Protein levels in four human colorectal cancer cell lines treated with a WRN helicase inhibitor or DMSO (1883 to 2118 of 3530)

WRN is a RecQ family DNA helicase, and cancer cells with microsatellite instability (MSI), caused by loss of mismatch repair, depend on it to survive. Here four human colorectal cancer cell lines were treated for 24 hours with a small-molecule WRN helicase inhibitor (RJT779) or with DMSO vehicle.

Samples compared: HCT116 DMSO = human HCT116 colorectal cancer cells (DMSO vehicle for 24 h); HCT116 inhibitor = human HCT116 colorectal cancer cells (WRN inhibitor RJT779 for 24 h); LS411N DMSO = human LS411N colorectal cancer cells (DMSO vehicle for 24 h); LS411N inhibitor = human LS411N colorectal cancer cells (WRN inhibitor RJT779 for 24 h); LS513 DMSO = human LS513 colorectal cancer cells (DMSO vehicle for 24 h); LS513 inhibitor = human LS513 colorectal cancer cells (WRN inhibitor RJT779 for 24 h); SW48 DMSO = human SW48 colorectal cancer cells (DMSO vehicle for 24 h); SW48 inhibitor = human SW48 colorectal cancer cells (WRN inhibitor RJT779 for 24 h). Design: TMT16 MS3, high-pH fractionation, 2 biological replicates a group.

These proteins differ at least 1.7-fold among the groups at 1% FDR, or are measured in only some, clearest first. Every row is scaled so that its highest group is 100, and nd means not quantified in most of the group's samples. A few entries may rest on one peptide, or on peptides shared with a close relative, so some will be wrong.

| Symbol | Name | HCT116 DMSO | HCT116 inhibitor | LS411N DMSO | LS411N inhibitor | LS513 DMSO | LS513 inhibitor | SW48 DMSO | SW48 inhibitor |
| --- | --- | --- | --- | --- | --- | --- | --- | --- | --- |
| ZC3HAV1L | Zinc finger CCCH-type antiviral protein 1-like | 41 | 42 | 100 | 91 | 25 | 29 | 50 | 46 |
| C11orf54 | Ester hydrolase C11orf54 | 40 | 40 | 34 | 33 | 100 | 99 | 34 | 30 |
| PGM2L1 | Glucose 1,6-bisphosphate synthase | 53 | 50 | 38 | 36 | 100 | 99 | 99 | 87 |
| NUDT16 | U8 snoRNA-decapping enzyme | 41 | 35 | 100 | 91 | 34 | 29 | 68 | 87 |
| MBD3 | Methyl-CpG-binding domain protein 3 | 97 | 92 | 97 | 82 | 29 | 36 | 100 | 98 |
| TMEM186 | Transmembrane protein 186 | 35 | 27 | 68 | 69 | 90 | 85 | 88 | 100 |
| FRA10AC1 | Protein FRA10AC1 | 98 | 97 | 95 | 100 | 32 | 37 | 75 | 81 |
| NDUFAF2 | NADH dehydrogenase [ubiquinone] 1 alpha subcomplex assembly factor 2 | 32 | 36 | 59 | 60 | 97 | 100 | 58 | 59 |
| METAP2 | Methionine aminopeptidase 2 | 100 | 97 | 32 | 22 | 44 | 48 | 46 | 41 |
| AFG3L2 | Mitochondrial inner membrane m-AAA protease component AFG3L2 | 48 | 51 | 38 | 37 | 84 | 80 | 97 | 100 |
| OPA1 | Dynamin-like GTPase OPA1, mitochondrial | 36 | 37 | 96 | 96 | 70 | 67 | 98 | 100 |
| CRTC1 | CREB-regulated transcription coactivator 1 | 25 | 32 | 41 | 52 | 57 | 58 | 100 | 84 |
| MYO5C | Unconventional myosin-Vc | 34 | 45 | 100 | 90 | 93 | 86 | 50 | 48 |
| POLE2 | DNA polymerase epsilon subunit 2 | 99 | 100 | 40 | 44 | 29 | 30 | 68 | 57 |
| TACC1 | Transforming acidic coiled-coil-containing protein 1 | 63 | 62 | 68 | 86 | 95 | 100 | 38 | 33 |
| SLC9A8 | Sodium/hydrogen exchanger 8 | 28 | 33 | 29 | 24 | 86 | 100 | 57 | 72 |
| PPP4R3A | Serine/threonine-protein phosphatase 4 regulatory subunit 3A | 47 | 47 | 49 | 46 | 38 | 45 | 92 | 100 |
| PEX1 | Peroxisomal ATPase PEX1 | 40 | 42 | 94 | 100 | 86 | 90 | 65 | 71 |
| ERCC3 | General transcription and DNA repair factor IIH helicase/translocase subunit XPB | 80 | 81 | 63 | 62 | 36 | 38 | 89 | 100 |
| NAA35 | N-alpha-acetyltransferase 35, NatC auxiliary subunit | 58 | 60 | 40 | 40 | 100 | 100 | 77 | 77 |
| ORC6 | Origin recognition complex subunit 6 | 100 | 85 | 56 | 64 | 32 | 35 | 42 | 20 |
| PYM1 | Partner of Y14 and mago | 42 | 41 | 83 | 96 | 88 | 100 | 69 | 74 |
| KTN1 | Kinectin | 45 | 44 | 39 | 38 | 53 | 57 | 100 | 97 |
| FKRP | Ribitol 5-phosphate transferase FKRP | 91 | 82 | 100 | 89 | 31 | 23 | 42 | 49 |
| SFSWAP | Splicing factor, suppressor of white-apricot homolog | 91 | 100 | 51 | 50 | 36 | 32 | 66 | 76 |
| ARHGEF40 | Rho guanine nucleotide exchange factor 40 | 27 | 39 | 57 | 70 | 100 | 81 | 39 | 38 |
| AP3B1 | AP-3 complex subunit beta-1 | 87 | 89 | 39 | 41 | 97 | 100 | 76 | 73 |
| CEP170 | Centrosomal protein of 170 kDa | 100 | 91 | 33 | 35 | 50 | 61 | 40 | 36 |
| RBPMS | RNA-binding protein with multiple splicing | 52 | 50 | 92 | 82 | 97 | 100 | 31 | 28 |
| DPM1 | Dolichol-phosphate mannosyltransferase subunit 1 | 39 | 34 | 51 | 54 | 77 | 100 | 65 | 56 |
| WDR76 | WD repeat-containing protein 76 | 64 | 63 | 90 | 100 | 24 | 24 | 46 | 38 |
| ITPA | Inosine triphosphate pyrophosphatase | 33 | 35 | 38 | 40 | 100 | 95 | 30 | 30 |
| MOB3B | MOB kinase activator 3B | 31 | 28 | 92 | 100 | 34 | 40 | 52 | 41 |
| USP24 | Ubiquitin carboxyl-terminal hydrolase 24 | 43 | 43 | 95 | 100 | 84 | 90 | 48 | 47 |
| C8orf33 | UPF0488 protein C8orf33 | 100 | 96 | 84 | 89 | 80 | 85 | 38 | 34 |
| PRKAR2A | cAMP-dependent protein kinase type II-alpha regulatory subunit | 35 | 40 | 63 | 59 | 93 | 100 | 80 | 80 |
| CPT2 | Carnitine O-palmitoyltransferase 2, mitochondrial | 28 | 31 | 100 | 99 | 93 | 88 | 53 | 57 |
| DDT | D-dopachrome decarboxylase | 60 | 63 | 39 | 35 | 100 | 93 | 65 | 67 |
| DLST | Dihydrolipoyllysine-residue succinyltransferase component of 2-oxoglutarate dehydrogenase complex, mitochondrial | 33 | 35 | 35 | 37 | 61 | 63 | 97 | 100 |
| GGPS1 | Geranylgeranyl pyrophosphate synthase | 25 | 32 | 20 | 36 | 98 | 100 | 27 | 49 |
| AFG1L | AFG1-like ATPase | 33 | 38 | 79 | 92 | 100 | 94 | 75 | 100 |
| IDH1 | Isocitrate dehydrogenase [NADP] cytoplasmic | 39 | 43 | 79 | 72 | 100 | 92 | 94 | 90 |
| STX16 | Syntaxin-16 | 46 | 40 | 31 | 34 | 98 | 72 | 96 | 100 |
| RASSF3 | Ras association domain-containing protein 3 | 100 | 83 | 66 | 55 | 42 | 47 | 31 | 28 |
| ZMYM3 | Zinc finger MYM-type protein 3 | 88 | 82 | 89 | 100 | 35 | 47 | 86 | 94 |
| TTC4 | Tetratricopeptide repeat protein 4 | 100 | 99 | 41 | 40 | 31 | 27 | 45 | 42 |
| LRRC8A | Volume-regulated anion channel subunit LRRC8A | 47 | 44 | 28 | 34 | 100 | 92 | 55 | 53 |
| HKDC1 | Hexokinase HKDC1 | 29 | 32 | 75 | 78 | 91 | 100 | 28 | 31 |
| EIF2D | Eukaryotic translation initiation factor 2D | 79 | 84 | 35 | 36 | 87 | 88 | 100 | 95 |
| LDB1 | LIM domain-binding protein 1 | 93 | 100 | 74 | 58 | 29 | 37 | 87 | 90 |
| DDX50 | ATP-dependent RNA helicase DDX50 | 46 | 43 | 93 | 90 | 36 | 42 | 87 | 100 |
| VAT1 | Synaptic vesicle membrane protein VAT-1 homolog | 60 | 60 | 33 | 33 | 59 | 59 | 100 | 83 |
| MACF1 |  | 89 | 89 | 44 | 43 | 100 | 100 | 90 | 91 |
| PPIB | Peptidyl-prolyl cis-trans isomerase B | 36 | 41 | 100 | 84 | 44 | 41 | 46 | 46 |
| SAT2 | Thialysine N-epsilon-acetyltransferase | 34 | 21 | 100 | 92 | 34 | nd | 78 | 78 |
| CA8 | Carbonic anhydrase-related protein | 33 | 43 | 100 | 88 | 82 | 93 | 32 | 35 |
| SERPINH1 | Serpin H1 | 85 | 75 | 100 | 95 | 31 | 31 | 56 | 53 |
| BCKDHB | 2-oxoisovalerate dehydrogenase subunit beta, mitochondrial | 20 | 29 | 53 | 60 | 83 | 100 | 59 | 70 |
| RHOF | Rho-related GTP-binding protein RhoF | 98 | 100 | 25 | 30 | 32 | 27 | 35 | 33 |
| PSAT1 | Phosphoserine aminotransferase | 98 | 93 | 100 | 94 | 35 | 27 | 93 | 80 |
| HYAL2 | Hyaluronidase-2 | 95 | 90 | 26 | 57 | 84 | 68 | 80 | 100 |
| SRRM2 | Serine/arginine repetitive matrix protein 2 | 89 | 100 | 88 | 67 | 38 | 32 | 59 | 65 |
| OTUD6B | Deubiquitinase OTUD6B | 100 | 91 | 69 | 67 | 39 | 48 | 55 | 56 |
| PEX11B | Peroxisomal membrane protein 11B | 27 | 20 | 56 | 80 | 67 | 67 | 74 | 100 |
| METTL1 | tRNA (guanine-N(7)-)-methyltransferase | 56 | 54 | 39 | 40 | 100 | 98 | 58 | 61 |
| TBL1XR1 | F-box-like/WD repeat-containing protein TBL1XR1 | 100 | 87 | 44 | 29 | 65 | 62 | 67 | 61 |
| WLS | Protein wntless homolog | 66 | 65 | 45 | 51 | 100 | 96 | 32 | 24 |
| ISOC2 | Isochorismatase domain-containing protein 2 | 22 | 24 | 83 | 87 | 92 | 85 | 100 | 95 |
| THEMIS2 | Protein THEMIS2 | 81 | 100 | 25 | 25 | 79 | 91 | 32 | 31 |
| ERI1 | 3'-5' exoribonuclease 1 | 100 | 86 | 32 | 36 | 48 | 49 | 44 | 37 |
| CCDC96 |  | 100 | 83 | 43 | 45 | nd | 26 | 64 | 57 |
| MRS2 | Magnesium transporter MRS2 homolog, mitochondrial | 46 | 61 | 100 | 100 | 34 | 35 | 69 | 74 |
| CAPZA2 | F-actin-capping protein subunit alpha-2 | 41 | 36 | 59 | 78 | 91 | 100 | 54 | 50 |
| CCNT1 | Cyclin-T1 | 93 | 100 | 36 | 38 | 48 | 51 | 58 | 68 |
| KRR1 | KRR1 small subunit processome component homolog | 100 | 89 | 60 | 57 | 36 | 40 | 71 | 74 |
| LYPLA1 | Acyl-protein thioesterase 1 | 42 | 38 | 100 | 89 | 96 | 97 | 39 | 45 |
| CHID1 | Chitinase domain-containing protein 1 | 37 | 36 | 100 | 100 | 77 | 75 | 51 | 46 |
| PARP14 | Protein mono-ADP-ribosyltransferase PARP14 | 38 | 40 | 73 | 76 | 89 | 100 | 41 | 40 |
| FASTKD5 | FAST kinase domain-containing protein 5, mitochondrial | 41 | 43 | 40 | 39 | 83 | 80 | 97 | 100 |
| RERE | Arginine-glutamic acid dipeptide repeats protein | 60 | 49 | 33 | 34 | 51 | 60 | 100 | 93 |
| TOP3B | DNA topoisomerase 3-beta-1 | 80 | 76 | 31 | 33 | 99 | 100 | 98 | 82 |
| RAB11A | Ras-related protein Rab-11A | 38 | 26 | 72 | 74 | 98 | 100 | 50 | 35 |
| ZDHHC20 | Palmitoyltransferase ZDHHC20 | 45 | 44 | 65 | 69 | 96 | 100 | 34 | 34 |
| PAPOLA | Poly(A) polymerase alpha | 93 | 94 | 39 | 43 | 53 | 55 | 100 | 93 |
| HIRA | Protein HIRA | 37 | 45 | 74 | 70 | 64 | 56 | 98 | 100 |
| LRCH1 | Leucine-rich repeat and calponin homology domain-containing protein 1 | 37 | 37 | 89 | 95 | 100 | 100 | 53 | 48 |
| DSTN | Destrin | 47 | 41 | 22 | 37 | 100 | 93 | 34 | 36 |
| TMTC3 | Protein O-mannosyl-transferase TMTC3 | 100 | 90 | 67 | 66 | 57 | 37 | 23 | 24 |
| NAT1 | Arylamine N-acetyltransferase 1 | 25 | 25 | 30 | 30 | 93 | 100 | 36 | 28 |
| HSDL2 | Hydroxysteroid dehydrogenase-like protein 2 | 32 | 38 | 36 | 32 | 100 | 96 | 38 | 41 |
| ARFGEF2 | Brefeldin A-inhibited guanine nucleotide-exchange protein 2 | 42 | 39 | 59 | 68 | 95 | 100 | 52 | 61 |
| MAD2L2 | Mitotic spindle assembly checkpoint protein MAD2B | 99 | 100 | 48 | 45 | 31 | 34 | 73 | 69 |
| HSPD1 | 60 kDa heat shock protein, mitochondrial | 92 | 91 | 100 | 93 | 41 | 44 | 81 | 83 |
| PPIC | Peptidyl-prolyl cis-trans isomerase C | 55 | 63 | 95 | 89 | 92 | 100 | 38 | 30 |
| FBXL12 | F-box/LRR-repeat protein 12 | 93 | 100 | 45 | 36 | 34 | 37 | 25 | 32 |
| FHOD1 | FH1/FH2 domain-containing protein 1 | 100 | 95 | 38 | 37 | 74 | 71 | 51 | 53 |
| ARPC1B | Actin-related protein 2/3 complex subunit 1B | 55 | 55 | 43 | 39 | 100 | 100 | 64 | 58 |
| COQ6 | Ubiquinone biosynthesis monooxygenase COQ6, mitochondrial | 31 | 36 | 60 | 54 | 58 | 46 | 90 | 100 |
| RNPEP | Aminopeptidase B | 41 | 40 | 66 | 74 | 100 | 94 | 67 | 61 |
| GPR15 | G-protein coupled receptor 15 | 27 | 35 | 40 | 36 | 70 | 76 | 100 | 99 |
| PABPC4 | Polyadenylate-binding protein 4 | 100 | 88 | 38 | 45 | 42 | 45 | 44 | 46 |
| ZDHHC3 | Palmitoyltransferase ZDHHC3 | 33 | 32 | 55 | 40 | 90 | 100 | 64 | 55 |
| VDAC1 | Non-selective voltage-gated ion channel VDAC1 | 43 | 43 | 61 | 61 | 100 | 97 | 36 | 36 |
| NR2F2 | COUP transcription factor 2 | 100 | 90 | 42 | 41 | 26 | 40 | 46 | 36 |
| GOLM1 | Golgi membrane protein 1 | 48 | 48 | 34 | 35 | 100 | 99 | 44 | 36 |
| MNAT1 | CDK-activating kinase assembly factor MAT1 | 89 | 100 | 63 | 90 | 32 | 30 | 78 | 91 |
| USP25 | Ubiquitin carboxyl-terminal hydrolase 25 | 67 | 56 | 35 | 40 | 69 | 73 | 100 | 88 |
| PDCD2 | Programmed cell death protein 2 | 100 | 92 | 82 | 80 | 31 | 29 | 31 | 34 |
| RUVBL1 | RuvB-like 1 | 98 | 100 | 72 | 58 | 44 | 37 | 45 | 47 |
| RDH10 | Retinol dehydrogenase 10 | 100 | 95 | 77 | 92 | 74 | 60 | 37 | 30 |
| CBLC | E3 ubiquitin-protein ligase CBL-C | 73 | 69 | 54 | 50 | 53 | 100 | 29 | 23 |
| MBNL3 | Muscleblind-like protein 3 | 32 | 32 | 91 | 100 | 67 | 71 | 61 | 68 |
| SMC3 | Structural maintenance of chromosomes protein 3 | 61 | 51 | 100 | 97 | 43 | 40 | 48 | 45 |
| MYOM1 | Myomesin-1 | 28 | 34 | 21 | 25 | 31 | 36 | 66 | 100 |
| TMPO |  | 92 | 89 | 100 | 78 | 36 | 31 | 77 | 71 |
| SFT2D2 | Vesicle transport protein SFT2B | 36 | 30 | 46 | 56 | 88 | 100 | 44 | 43 |
| KIF18A | Kinesin-like protein KIF18A | 78 | 100 | 54 | 72 | 37 | 44 | 37 | 34 |
| SH3GLB2 | Endophilin-B2 | 39 | 39 | 36 | 41 | 98 | 100 | 65 | 62 |
| POLG2 | DNA polymerase subunit gamma-2 | 100 | 90 | 22 | 25 | 59 | 61 | 46 | 44 |
| CHEK2 | Serine/threonine-protein kinase Chk2 | 74 | 74 | 100 | 78 | 34 | 27 | 71 | 72 |
| ANK3 | Ankyrin-3 | 36 | 38 | 92 | 100 | 60 | 71 | 89 | 92 |
| C4orf33 | UPF0462 protein C4orf33 | 38 | 42 | 27 | 26 | 100 | 98 | 60 | 52 |
| SPRY4 | Protein sprouty homolog 4 | 100 | 91 | 45 | 43 | 34 | 34 | 37 | 35 |
| ITSN2 | Intersectin-2 | 96 | 99 | 96 | 100 | 92 | 96 | 44 | 46 |
| TMEM43 | Transmembrane protein 43 | 39 | 31 | 38 | 58 | 93 | 100 | 82 | 69 |
| SRP68 | Signal recognition particle subunit SRP68 | 100 | 92 | 44 | 48 | 60 | 59 | 83 | 82 |
| METTL26 | Methyltransferase-like 26 | 33 | 33 | 82 | 72 | 100 | 85 | 87 | 85 |
| ESPL1 | Separin | 62 | 76 | 80 | 100 | 38 | 42 | 34 | 41 |
| FUNDC2 | FUN14 domain-containing protein 2 | 37 | 34 | 64 | 87 | 97 | 100 | 72 | 66 |
| COX6C | Cytochrome c oxidase subunit 6C | 29 | 33 | 42 | 43 | 100 | 88 | 56 | 43 |
| GUF1 | Translation factor GUF1, mitochondrial | 100 | 94 | 34 | 32 | 93 | 98 | 55 | 56 |
| PGM1 | Phosphoglucomutase-1 | 100 | 94 | 91 | 93 | 42 | 39 | 56 | 53 |
| TIMP1 | Metalloproteinase inhibitor 1 | 26 | 29 | 66 | 100 | 59 | 65 | 62 | 51 |
| NIF3L1 | NIF3-like protein 1 | 100 | 98 | 79 | 83 | 39 | 38 | 73 | 71 |
| PEX26 | Peroxisome assembly protein 26 | 27 | 34 | 94 | 100 | 89 | 97 | 59 | 90 |
| CCS | Copper chaperone for superoxide dismutase | 36 | 44 | 81 | 94 | 28 | 30 | 71 | 100 |
| RFC5 | Replication factor C subunit 5 | 96 | 100 | 46 | 52 | 36 | 33 | 69 | 65 |
| TMEM106B | Transmembrane protein 106B | 25 | 26 | 37 | 31 | 95 | 100 | 75 | 65 |
| TMEM177 | Transmembrane protein 177 | 47 | 53 | 35 | 31 | 100 | 93 | 71 | 71 |
| ZDHHC6 | Palmitoyltransferase ZDHHC6 | 100 | 79 | 56 | 38 | 31 | 27 | 31 | 22 |
| MRPL10 | Large ribosomal subunit protein uL10m | 97 | 100 | 65 | 51 | 72 | 56 | 42 | 29 |
| SMAD3 | Mothers against decapentaplegic homolog 3 | 100 | 97 | 61 | 48 | 43 | 33 | 68 | 60 |
| SAMD5 | Sterile alpha motif domain-containing protein 5 | 25 | 26 | 36 | 33 | 100 | 88 | 63 | 69 |
| UBE2Z | Ubiquitin-conjugating enzyme E2 Z | 100 | 96 | 62 | 71 | 35 | 39 | 80 | 68 |
| PLPP6 | Polyisoprenoid diphosphate/phosphate phosphohydrolase PLPP6 | 29 | 22 | 49 | 63 | 100 | 96 | 61 | 63 |
| LMAN2 | Vesicular integral-membrane protein VIP36 | 33 | 32 | 88 | 96 | 100 | 86 | 82 | 69 |
| MARS2 | Methionine--tRNA ligase, mitochondrial | 35 | 42 | 100 | 91 | 47 | 45 | 38 | 45 |
| VCP | Transitional endoplasmic reticulum ATPase | 52 | 55 | 56 | 56 | 100 | 91 | 42 | 42 |
| GPR39 | G-protein coupled receptor 39 | 40 | 29 | 41 | 52 | 71 | 56 | 91 | 100 |
| ARIH1 | E3 ubiquitin-protein ligase ARIH1 | 95 | 100 | 94 | 74 | 41 | 37 | 56 | 61 |
| ATP13A1 | Endoplasmic reticulum transmembrane helix translocase | 41 | 41 | 80 | 80 | 100 | 94 | 52 | 43 |
| ERCC6 |  | 38 | 34 | 100 | 82 | 67 | 77 | 72 | 73 |
| FNDC3A | Fibronectin type-III domain-containing protein 3A | 39 | 37 | 58 | 74 | 93 | 100 | 57 | 57 |
| WDFY2 | WD repeat and FYVE domain-containing protein 2 | 64 | 68 | 100 | 64 | 24 | 24 | 34 | 43 |
| USP4 | Ubiquitin carboxyl-terminal hydrolase 4 | 50 | 49 | 62 | 65 | 39 | 36 | 91 | 100 |
| ZNF28 | Zinc finger protein 28 | 51 | 49 | 87 | 100 | 89 | 89 | 30 | 34 |
| EGLN1 | Egl nine homolog 1 | 100 | 90 | 38 | 38 | 79 | 77 | 59 | 60 |
| SLC25A17 | Peroxisomal membrane protein PMP34 | 33 | 37 | 88 | 95 | 65 | 62 | 96 | 100 |
| SELENOH | Selenoprotein H | 35 | 41 | 89 | 73 | 44 | 63 | 100 | 95 |
| RAB3IP | Rab-3A-interacting protein | 45 | 34 | 79 | 100 | 90 | 89 | 44 | 43 |
| EIF4G3 | Eukaryotic translation initiation factor 4 gamma 3 | 92 | 100 | 80 | 62 | 35 | 34 | 58 | 66 |
| SNX13 | Sorting nexin-13 | 31 | 33 | 35 | 51 | 99 | 100 | 71 | 60 |
| CPNE1 | Copine-1 | 95 | 97 | 67 | 68 | 38 | 40 | 100 | 90 |
| PTK2 | Focal adhesion kinase 1 | 100 | 100 | 57 | 59 | 51 | 55 | 40 | 37 |
| PLCB3 | 1-phosphatidylinositol 4,5-bisphosphate phosphodiesterase beta-3 | 90 | 100 | 53 | 54 | 62 | 59 | 38 | 41 |
| AAGAB | Alpha- and gamma-adaptin-binding protein p34 | 34 | 37 | 83 | 100 | 62 | 63 | 28 | 30 |
| GPCPD1 | Glycerophosphocholine phosphodiesterase GPCPD1 | 93 | 100 | 59 | 65 | 70 | 73 | 30 | 34 |
| NDUFC1 | NADH dehydrogenase [ubiquinone] 1 subunit C1, mitochondrial | 54 | 57 | 29 | 55 | 80 | 100 | 66 | 65 |
| S100A16 | Protein S100-A16 | 34 | 36 | 55 | 57 | 94 | 100 | 37 | 38 |
| ANXA6 | Annexin A6 | 91 | 91 | 35 | 30 | 100 | 94 | 60 | 56 |
| NCOA3 | Nuclear receptor coactivator 3 | 89 | 100 | 40 | 31 | 52 | 47 | 47 | 70 |
| PDSS2 | All trans-polyprenyl-diphosphate synthase PDSS2 | 30 | 37 | 44 | 56 | 75 | 100 | 60 | 67 |
| TSPYL1 | Testis-specific Y-encoded-like protein 1 | 80 | 89 | 68 | 66 | 31 | 36 | 79 | 100 |
| PHLDA1 | Pleckstrin homology-like domain family A member 1 | 84 | 66 | 100 | 88 | 36 | 27 | 60 | 87 |
| GNG4 | Guanine nucleotide-binding protein G(I)/G(S)/G(O) subunit gamma-4 | 24 | 27 | nd | nd | nd | nd | 100 | 81 |
| P3H1 | Prolyl 3-hydroxylase 1 | 100 | 93 | 54 | 51 | 37 | 30 | 81 | 81 |
| CLPTM1 | Putative lipid scramblase CLPTM1 | 77 | 76 | 100 | 93 | 80 | 72 | 30 | 30 |
| SREBF1 | Sterol regulatory element-binding protein 1 | 79 | 48 | 100 | 90 | 73 | 81 | 37 | 27 |
| CLIP2 | CAP-Gly domain-containing linker protein 2 | 38 | 43 | 57 | 56 | 98 | 100 | 92 | 92 |
| ENPP1 | Ectonucleotide pyrophosphatase/phosphodiesterase family member 1 | 100 | 97 | 82 | 95 | 23 | 37 | 87 | 88 |
| SYT7 | Synaptotagmin-7 | 92 | 100 | 47 | 56 | 89 | 85 | 36 | 35 |
| RNASEH2C | Ribonuclease H2 subunit C | 41 | 27 | 87 | 98 | 54 | 59 | 96 | 100 |
| PHKA2 | Phosphorylase b kinase regulatory subunit alpha, liver isoform | 51 | 52 | 100 | 90 | 38 | 39 | 62 | 58 |
| RPS6KA3 | Ribosomal protein S6 kinase alpha-3 | 47 | 41 | 100 | 87 | 61 | 57 | 74 | 68 |
| AP2A1 | AP-2 complex subunit alpha-1 | 98 | 99 | 43 | 43 | 100 | 99 | 94 | 85 |
| CEBPZ | CCAAT/enhancer-binding protein zeta | 92 | 92 | 47 | 45 | 97 | 90 | 100 | 93 |
| HOMER3 | Homer protein homolog 3 | 69 | 75 | 52 | 47 | 39 | 36 | 100 | 97 |
| ATOX1 | Copper transport protein ATOX1 | 60 | 71 | 25 | 37 | 87 | 100 | 49 | 36 |
| FAM3C | Protein FAM3C | 91 | 100 | 38 | 35 | 48 | 49 | 40 | 51 |
| ANKFY1 | Rabankyrin-5 | 40 | 41 | 79 | 100 | 68 | 70 | 91 | 80 |
| ITPR3 | Inositol 1,4,5-trisphosphate-gated calcium channel ITPR3 | 55 | 55 | 42 | 44 | 100 | 100 | 56 | 51 |
| ALDH7A1 | Alpha-aminoadipic semialdehyde dehydrogenase | 40 | 42 | 46 | 40 | 44 | 41 | 100 | 100 |
| XPOT | Exportin-T | 44 | 38 | 73 | 83 | 52 | 57 | 97 | 100 |
| POR | NADPH--cytochrome P450 reductase | 45 | 42 | 68 | 76 | 97 | 100 | 58 | 44 |
| APOO | MICOS complex subunit MIC26 | 35 | 36 | 89 | 100 | 47 | 46 | 67 | 70 |
| CTU2 | Cytoplasmic tRNA 2-thiolation protein 2 | 98 | 100 | 36 | 34 | 47 | 50 | 37 | 44 |
| OCLN | Occludin | 45 | 36 | 36 | 48 | 92 | 100 | 44 | 39 |
| EXOC1 | Exocyst complex component 1 | 39 | 40 | 77 | 79 | 95 | 100 | 78 | 74 |
| PRUNE1 | Exopolyphosphatase PRUNE1 | 61 | 61 | 100 | 92 | 94 | 99 | 37 | 32 |
| ACP2 | Lysosomal acid phosphatase | 44 | 43 | 38 | 39 | 38 | 36 | 96 | 100 |
| ESYT1 | Extended synaptotagmin-1 | 45 | 43 | 91 | 99 | 96 | 100 | 94 | 81 |
| LRWD1 | Leucine-rich repeat and WD repeat-containing protein 1 | 100 | 100 | 45 | 49 | 38 | 34 | 58 | 70 |
| XPO7 | Exportin-7 | 41 | 42 | 65 | 80 | 62 | 61 | 93 | 100 |
| FCHSD2 | F-BAR and double SH3 domains protein 2 | 34 | 64 | 88 | 83 | 32 | 24 | 70 | 100 |
| SCARB1 | Scavenger receptor class B member 1 | 96 | 100 | 76 | 76 | 36 | 41 | 50 | 50 |
| C6orf89 | Bombesin receptor-activated protein C6orf89 | 100 | 94 | 27 | 33 | 57 | 51 | 63 | 56 |
| PKP4 | Plakophilin-4 | 42 | 40 | 57 | 51 | 51 | 45 | 100 | 89 |
| C18orf25 |  | 73 | 100 | 36 | 38 | 28 | 36 | 38 | 62 |
| STX5 | Syntaxin-5 | 49 | 58 | 36 | 42 | 65 | 63 | 89 | 100 |
| NAGA | Alpha-N-acetylgalactosaminidase | 30 | 29 | 68 | 64 | 100 | 85 | 64 | 64 |
| SPG21 | Maspardin | 85 | 65 | 29 | 35 | 87 | 84 | 100 | 92 |
| TOLLIP | Toll-interacting protein | 36 | 37 | 66 | 63 | 56 | 58 | 85 | 100 |
| PDLIM7 | PDZ and LIM domain protein 7 | 100 | 96 | 32 | 36 | 40 | 39 | 38 | 42 |
| BOLA2B |  | 57 | 55 | 68 | 61 | 100 | 99 | 39 | 45 |
| TPD52L2 | Tumor protein D54 | 100 | 94 | 60 | 73 | 37 | 38 | 90 | 80 |
| TRAF3IP1 | TRAF3-interacting protein 1 | 73 | 80 | 96 | 100 | 38 | 26 | 78 | 96 |
| TINAGL1 | Tubulointerstitial nephritis antigen-like | 25 | 48 | 46 | 29 | 98 | 100 | 28 | 32 |
| SRXN1 | Sulfiredoxin-1 | 60 | 57 | 32 | 35 | 42 | 33 | 93 | 100 |
| LUC7L | Putative RNA-binding protein Luc7-like 1 | 100 | 98 | 46 | 43 | 35 | 31 | 60 | 61 |
| TIPRL | TIP41-like protein | 46 | 47 | 39 | 41 | 84 | 100 | 37 | 40 |
| ESCO2 | N-acetyltransferase ESCO2 | 80 | 57 | 100 | 83 | 48 | 57 | 44 | 27 |
| SUPT5H | Transcription elongation factor SPT5 | 93 | 100 | 78 | 83 | 51 | 52 | 42 | 48 |
| TMEM115 | Transmembrane protein 115 | 34 | 37 | 40 | 49 | 60 | 65 | 87 | 100 |
| USP10 | Ubiquitin carboxyl-terminal hydrolase 10 | 98 | 100 | 49 | 53 | 43 | 47 | 64 | 64 |
| RPS6KB1 | Ribosomal protein S6 kinase beta-1 | 100 | 93 | 48 | 47 | 40 | 38 | 66 | 60 |
| ARRB1 | Beta-arrestin-1 | 39 | 30 | 52 | 59 | 94 | 100 | 59 | 68 |
| WNK1 | Serine/threonine-protein kinase WNK1 | 68 | 62 | 93 | 100 | 39 | 44 | 65 | 55 |
| ASPH | Aspartyl/asparaginyl beta-hydroxylase | 100 | 98 | 78 | 78 | 49 | 48 | 50 | 44 |
| RAB14 | Ras-related protein Rab-14 | 44 | 39 | 57 | 59 | 100 | 99 | 74 | 71 |
| MGST1 | Microsomal glutathione S-transferase 1 | 38 | 28 | 59 | 100 | 70 | 68 | 58 | 43 |
| G3BP1 | Ras GTPase-activating protein-binding protein 1 | 93 | 100 | 78 | 64 | 64 | 59 | 40 | 39 |
| CAP1 | Adenylyl cyclase-associated protein 1 | 80 | 74 | 44 | 54 | 100 | 90 | 41 | 37 |
| PREB | Guanine nucleotide-exchange factor SEC12 | 47 | 49 | 41 | 42 | 100 | 95 | 54 | 48 |
| COA3 | Cytochrome c oxidase assembly factor 3 homolog, mitochondrial | 33 | 33 | 67 | 63 | 100 | 83 | 53 | 52 |
| OPTN | Optineurin | 50 | 52 | 33 | 49 | 100 | 99 | 39 | 35 |
| PLPP2 | Phospholipid phosphatase 2 | 47 | 48 | 72 | 72 | 96 | 100 | 36 | 27 |